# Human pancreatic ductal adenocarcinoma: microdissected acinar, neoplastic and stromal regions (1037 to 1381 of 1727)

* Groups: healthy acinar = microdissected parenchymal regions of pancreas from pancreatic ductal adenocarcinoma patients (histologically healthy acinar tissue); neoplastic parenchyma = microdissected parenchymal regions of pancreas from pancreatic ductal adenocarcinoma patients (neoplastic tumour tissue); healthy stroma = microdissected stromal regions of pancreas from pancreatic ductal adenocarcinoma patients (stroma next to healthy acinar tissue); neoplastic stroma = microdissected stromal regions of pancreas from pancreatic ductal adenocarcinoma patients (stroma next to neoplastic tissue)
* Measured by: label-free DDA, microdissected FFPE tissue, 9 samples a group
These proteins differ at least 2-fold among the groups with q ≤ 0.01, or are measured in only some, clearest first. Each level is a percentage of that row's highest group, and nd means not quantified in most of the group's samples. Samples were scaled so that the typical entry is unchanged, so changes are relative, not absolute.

gene_name,accession,healthy acinar,neoplastic parenchyma,healthy stroma,neoplastic stroma
EPB41L4B,Q9H329,100,24,nd,nd
ARHGEF6,Q15052,56,19,100,nd
MYL1,P05976,17,24,97,100
POTEE,Q6S8J3,32,51,80,100
GFPT2,O94808,100,nd,56,33
NAA25,Q14CX7,20,21,22,100
NUB1,Q9Y5A7,22,28,58,100
VWA1,Q6PCB0,100,20,69,63
RPS3A,P61247,100,45,37,33
L3HYPDH,Q96EM0,62,22,93,100
LXN,Q9BS40,44,38,92,100
CAPG,P40121,35,82,88,100
NDUFV2,P19404,100,65,34,33
LSR,Q86X29,25,26,100,80
TUBB,P07437,42,31,99,100
AHR,P35869,26,94,32,100
RALA,P11233,30,28,100,80
TMED6,Q8WW62,100,17,48,16
COX5B,P10606,100,59,42,24
CASP7,P55210,56,100,23,20
HLA-DRB1,P01911,31,33,93,100
CYC1,P08574,100,75,39,30
ARHGEF37,A1IGU5,17,97,nd,100
F12,P00748,21,29,100,97
SRC,P12931,41,100,30,32
SLC25A24,Q6NUK1,28,100,64,55
PLRG1,O43660,100,37,37,32
TBCD,Q9BTW9,41,37,83,100
CTNNB1,P35222,92,100,45,43
MOSPD2,Q8NHP6,25,36,100,91
RPS5,P46782,100,44,44,35
AIFM2,Q9BRQ8,17,82,63,100
MRPL12,P52815,87,100,34,32
LRG1,P02750,42,29,85,100
SERPINB5,P36952,25,97,68,100
FOCAD,Q5VW36,100,31,34,50
PLPBP,O94903,100,38,51,41
NUP205,Q92621,100,56,42,37
LIN7C,Q9NUP9,100,68,46,33
C1QA,P02745,70,19,100,88
CTH,P32929,100,43,25,21
GNS,P15586,16,18,61,100
ENPP1,P22413,100,32,30,24
UCHL1,P09936,39,37,92,100
SPTB,P11277,63,22,100,56
NDUFS1,P28331,100,71,41,49
APOH,P02749,28,22,85,100
MYLK,Q15746,33,31,81,100
RPS20,P60866,100,40,36,31
CAVIN1,Q6NZI2,48,37,92,100
DNAJA4,Q8WW22,100,21,27,19
CLPP,Q16740,67,100,28,25
PLBD1,Q6P4A8,27,100,37,82
UGT8,Q16880,19,100,nd,nd
ACSL5,Q9ULC5,29,100,49,41
TRAP1,Q12931,96,100,55,45
NUDT9,Q9BW91,100,25,45,37
NQO2,P16083,48,16,77,100
EIF2S3,P41091,100,59,51,33
MT-CO2,P00403,100,94,44,46
MCM6,Q14566,24,100,24,42
MPO,P05164,23,35,54,100
RPL38,P63173,100,38,37,32
XPNPEP1,Q9NQW7,100,43,55,47
BTF3L4,Q96K17,100,55,29,28
EIF2B4,Q9UI10,100,32,33,39
CLEC11A,Q9Y240,23,21,87,100
IL18,Q14116,18,32,84,100
DHX36,Q9H2U1,100,26,99,55
RPS19,P39019,100,44,38,27
ETFA,P13804,94,100,43,37
TCEA1,P23193,80,100,54,30
IRGQ,Q8WZA9,69,66,21,100
NGFR,P08138,45,21,100,25
NDUFA4,O00483,41,100,24,30
CPN2,P22792,26,17,100,46
RPS10,P46783,100,33,47,49
VCL,P18206,36,48,75,100
PLEKHA6,Q9Y2H5,34,100,33,39
ADSS2,P30520,27,100,25,44
MPST,P25325,56,100,32,40
SORBS3,O60504,43,37,91,100
SCYL2,Q6P3W7,77,100,46,19
ARPC1B,O15143,40,60,69,100
RDH11,Q8TC12,100,65,41,28
ARAP1,Q96P48,49,35,100,93
FAM136A,Q96C01,89,100,24,31
ZNF185,O15231,27,100,70,98
CBX5,P45973,100,77,33,24
ALDH1A1,P00352,100,36,57,36
MRPL27,Q9P0M9,100,47,30,33
CREG1,O75629,25,18,62,100
MTOR,P42345,89,100,47,32
SLC16A3,O15427,20,100,37,51
RPL23,P62829,100,34,42,34
ARHGAP25,P42331,29,19,100,93
REEP3,Q6NUK4,33,100,47,18
NES,P48681,47,24,94,100
MCUR1,Q96AQ8,100,41,nd,23
CORO1C,Q9ULV4,33,44,69,100
FKBP3,Q00688,100,42,39,43
RPS15A,P62244,100,37,48,41
BDH1,Q02338,100,44,31,24
RILPL1,Q5EBL4,43,31,78,100
LRRC47,Q8N1G4,100,54,43,38
CYRIA,Q9H0Q0,18,100,88,69
TAGLN2,P37802,37,100,58,72
TAF6,P49848,22,25,100,nd
PRPSAP1,Q14558,100,60,65,25
PITHD1,Q9GZP4,54,23,100,33
PACSIN2,Q9UNF0,100,87,45,41
DDX56,Q9NY93,42,100,25,46
PRPS1,P60891,44,29,88,100
TM9SF3,Q9HD45,54,100,34,42
CACNA2D1,P54289,98,28,81,100
MAP1S,Q66K74,32,43,100,64
FCGR3A,P08637,31,25,nd,100
RBM27,Q9P2N5,23,100,94,89
EPS8,Q12929,40,100,35,30
MAD1L1,Q9Y6D9,79,100,33,46
POLB,P06746,24,100,26,36
RPL31,P62899,100,43,39,32
VWF,P04275,47,34,100,79
MISP3,Q96FF7,25,100,47,22
CRMP1,Q14194,22,nd,85,100
NUDT3,O95989,60,30,87,100
VASP,P50552,29,100,67,80
AK4,P27144,31,100,26,39
REXO4,Q9GZR2,26,100,nd,nd
NDUFA11,Q86Y39,100,54,30,nd
ENO2,P09104,24,100,70,90
UQCRFS1,P47985,31,47,67,100
ITGA11,Q9UKX5,26,41,100,92
TIMM8A,O60220,100,78,41,25
DDOST,P39656,100,44,44,60
PDS5A,Q29RF7,67,100,48,31
MYO1A,Q9UBC5,19,38,82,100
SNRNP40,Q96DI7,100,86,45,34
RHOG,P84095,39,47,100,91
TMEM11,P17152,89,100,53,28
TATDN1,Q6P1N9,100,42,36,70
CERS4,Q9HA82,100,22,nd,nd
SRPK2,P78362,23,25,57,100
SSH3,Q8TE77,42,100,27,59
CXCL12,P48061,29,20,100,88
ETFB,P38117,100,100,44,39
SLC25A12,O75746,29,36,100,84
NCF2,P19878,21,31,51,100
ASNS,P08243,100,19,28,35
CDK5RAP3,Q96JB5,100,43,38,31
RAC2,P15153,27,36,100,60
AKAP7,O43687,48,20,nd,100
PTRH2,Q9Y3E5,100,77,29,22
NSUN4,Q96CB9,25,23,100,58
ACTB,P60709,37,48,84,100
MEST,Q5EB52,26,23,52,100
DLG3,Q92796,100,79,29,33
SNW1,Q13573,100,78,28,28
TIMM13,Q9Y5L4,100,83,47,28
IDI1,Q13907,56,100,42,27
LMAN1,P49257,100,29,45,48
LGALS7,P47929,21,40,34,100
CDK16,Q00536,22,24,39,100
MAP1A,P78559,35,29,72,100
ACOT13,Q9NPJ3,100,63,41,33
DCAF1,Q9Y4B6,35,100,nd,nd
SPCS3,P61009,100,40,42,38
SMARCA5,O60264,40,100,59,69
PLXDC2,Q6UX71,35,41,100,82
CTSZ,Q9UBR2,40,53,92,100
SULT1B1,O43704,22,100,42,47
DIS3L2,Q8IYB7,100,30,31,27
DOCK10,Q96BY6,30,46,100,nd
FILIP1L,Q4L180,24,78,nd,100
TMX2,Q9Y320,95,100,33,32
SEPTIN9,Q9UHD8,43,100,79,81
SRRT,Q9BXP5,64,100,30,47
CA2,P00918,75,100,34,31
ALG1,Q9BT22,100,64,33,25
PTGS1,P23219,41,24,100,70
IDH3G,P51553,98,100,85,29
COX5A,P20674,86,100,49,36
RPL30,P62888,100,49,37,44
TC2N,Q8N9U0,60,100,28,35
LGALS3,P17931,29,100,70,62
ATP1A1,P05023,71,100,36,39
FGD2,Q7Z6J4,32,21,64,100
ESYT2,A0FGR8,28,35,100,58
ERO1A,Q96HE7,50,100,35,41
MANF,P55145,100,28,55,53
GLUD1,P00367,67,100,43,50
SUCLG1,P53597,100,71,27,22
HSD17B11,Q8NBQ5,44,100,45,35
LRATD2,Q96KN1,70,100,24,35
SMARCD2,Q92925,66,100,29,49
C7,P10643,38,42,100,91
RDX,P35241,100,41,94,69
FUT1,P19526,100,60,30,27
ADAM10,O14672,60,100,30,37
PIP4K2A,P48426,28,24,61,100
PPP1R21,Q6ZMI0,100,22,38,34
IFI16,Q16666,31,100,90,78
ITGAV,P06756,41,52,95,100
NUCB2,P80303,100,26,37,34
HOOK2,Q96ED9,70,74,26,100
PSMB10,P40306,34,100,70,76
FDXR,P22570,100,72,37,35
CTNNA1,P35221,68,100,35,59
PCID2,Q5JVF3,85,100,30,39
OSBP,P22059,100,60,40,44
RPS26,P62854,100,30,43,28
KLC4,Q9NSK0,78,100,40,39
CYCS,P99999,87,100,40,46
ATM,Q13315,39,28,100,96
SUPT6H,Q7KZ85,93,100,33,48
KIF3B,O15066,23,53,100,52
BRAT1,Q6PJG6,29,100,37,59
S100A10,P60903,35,100,63,55
PGRMC1,O00264,45,100,32,36
MLEC,Q14165,100,44,29,33
GOLPH3,Q9H4A6,53,100,32,52
MRPL20,Q9BYC9,100,78,54,31
FRMD8,Q9BZ67,27,74,52,100
FUCA1,P04066,83,100,42,44
SARS1,P49591,100,33,56,48
PTGES3,Q15185,54,100,47,35
CRLF1,O75462,25,47,64,100
PLOD3,O60568,22,65,59,100
DERPC,P0CG12,44,33,80,100
RAB11FIP1,Q6WKZ4,27,62,95,100
AKR1C2,P52895,26,100,45,33
SERPINB7,O75635,24,36,75,100
SELENOO,Q9BVL4,100,98,22,nd
TBC1D30,Q9Y2I9,100,22,nd,nd
NAA16,Q6N069,100,34,38,30
GNAI2,P04899,53,46,100,83
PPP1R12B,O60237,30,24,100,75
EEF1D,P29692,100,42,48,45
ALG2,Q9H553,100,31,41,28
HIP1,O00291,22,47,100,99
ACAT2,Q9BWD1,44,100,34,37
SCFD1,Q8WVM8,100,43,54,39
GSTP1,P09211,56,100,44,48
GAMT,Q14353,100,31,43,93
TXNDC5,Q8NBS9,63,39,100,81
TNC,P24821,33,31,53,100
PPP1CA,P62136,100,49,28,32
CPE,P16870,100,24,55,34
LSP1,P33241,28,29,88,100
ELAPOR1,Q6UXG2,100,33,23,29
COQ7,Q99807,100,79,24,nd
MYH9,P35579,46,52,79,100
GNE,Q9Y223,61,100,31,33
MYL6,P60660,43,56,76,100
ETFDH,Q16134,100,53,50,33
LIMA1,Q9UHB6,24,100,30,34
DLAT,P10515,100,75,55,35
OLA1,Q9NTK5,100,75,39,51
PRDX5,P30044,100,93,44,48
SERPIND1,P05546,36,33,100,93
DAB2IP,Q5VWQ8,26,45,80,100
S100A12,P80511,28,100,55,91
PEX11B,O96011,42,100,46,32
TOM1L2,Q6ZVM7,49,33,71,100
RPS21,P63220,100,36,47,47
GMPPA,Q96IJ6,100,36,42,33
SEPTIN2,Q15019,44,56,86,100
RAB25,P57735,41,100,38,45
RFT1,Q96AA3,100,49,46,28
TPD52,P55327,100,82,31,35
LLGL2,Q6P1M3,61,100,53,26
STX18,Q9P2W9,88,100,72,23
RAB11FIP4,Q86YS3,nd,24,100,86
GAR1,Q9NY12,100,100,29,47
ACAA2,P42765,100,49,48,29
BPHL,Q86WA6,100,92,31,44
PSME3,P61289,100,84,35,97
TAPT1,Q6NXT6,100,31,32,31
CGN,Q9P2M7,42,100,39,50
AP1G1,O43747,100,77,47,45
TRMT10C,Q7L0Y3,68,100,32,29
CPNE1,Q99829,39,53,84,100
GAL3ST4,Q96RP7,23,41,77,100
HLA-DRA,P01903,46,39,100,75
MRPS5,P82675,100,71,87,33
CFTR,P13569,100,37,52,51
DSG2,Q14126,54,100,35,26
AKR1B10,O60218,32,100,38,42
PDZD8,Q8NEN9,26,100,nd,nd
ITFG1,Q8TB96,50,100,28,41
SF3A2,Q15428,73,100,42,30
SUOX,P51687,100,25,66,53
EEF1B2,P24534,100,39,55,68
MAPK3,P27361,30,40,95,100
VWA8,A3KMH1,100,55,28,55
PGM1,P36871,100,46,72,78
SAR1B,Q9Y6B6,100,88,42,37
TOMM22,Q9NS69,84,100,30,28
CLTCL1,P53675,28,33,89,100
ALDH3A2,P51648,100,99,36,44
ARFGAP3,Q9NP61,100,50,36,34
CILP2,Q8IUL8,28,57,100,93
PLP2,Q04941,100,68,77,41
COBLL1,Q53SF7,100,46,26,42
WDR91,A4D1P6,100,33,97,62
TRIQK,Q629K1,100,93,28,30
BMI1,P35226,100,49,48,24
DFFA,O00273,54,100,33,35
SRI,P30626,39,100,37,38
EIF3J,O75822,100,56,38,33
THNSL1,Q8IYQ7,100,29,84,90
DCAKD,Q8WVC6,100,46,48,25
NEK9,Q8TD19,25,27,67,100
PTER,Q96BW5,100,81,52,35
PLOD1,Q02809,39,61,95,100
SSBP1,Q04837,49,100,62,28
NAXD,Q8IW45,100,53,42,36
NDUFA2,O43678,100,55,44,36
ERCC5,P28715,30,50,100,54
FCN3,O75636,33,27,100,100
ITGB5,P18084,37,33,100,82
NDUFB11,Q9NX14,93,100,52,30
SYNGR2,O43760,62,100,43,34
U2SURP,O15042,80,100,41,46
ALPG,P10696,25,48,92,100
CLIC4,Q9Y696,54,37,86,100
TUBB6,Q9BUF5,55,43,80,100
TFRC,P02786,33,100,53,64
ADH5,P11766,100,41,65,51
MPI,P34949,100,34,34,30
NXN,Q6DKJ4,70,30,81,100
SNRNP70,P08621,38,57,53,100
RAP1A,P62834,50,28,100,64
RAB32,Q13637,31,58,69,100
TOR1B,O14657,47,100,32,94
METTL16,Q86W50,100,34,40,32
PKP4,Q99569,71,100,88,29
TOR1AIP1,Q5JTV8,43,60,87,100
MYOF,Q9NZM1,41,67,98,100
RAB11FIP5,Q9BXF6,29,87,100,61
SH3D19,Q5HYK7,51,32,100,59
LRBA,P50851,100,74,26,34
MCM5,P33992,31,100,35,61
WDR55,Q9H6Y2,30,34,100,87
CKM,P06732,25,44,50,100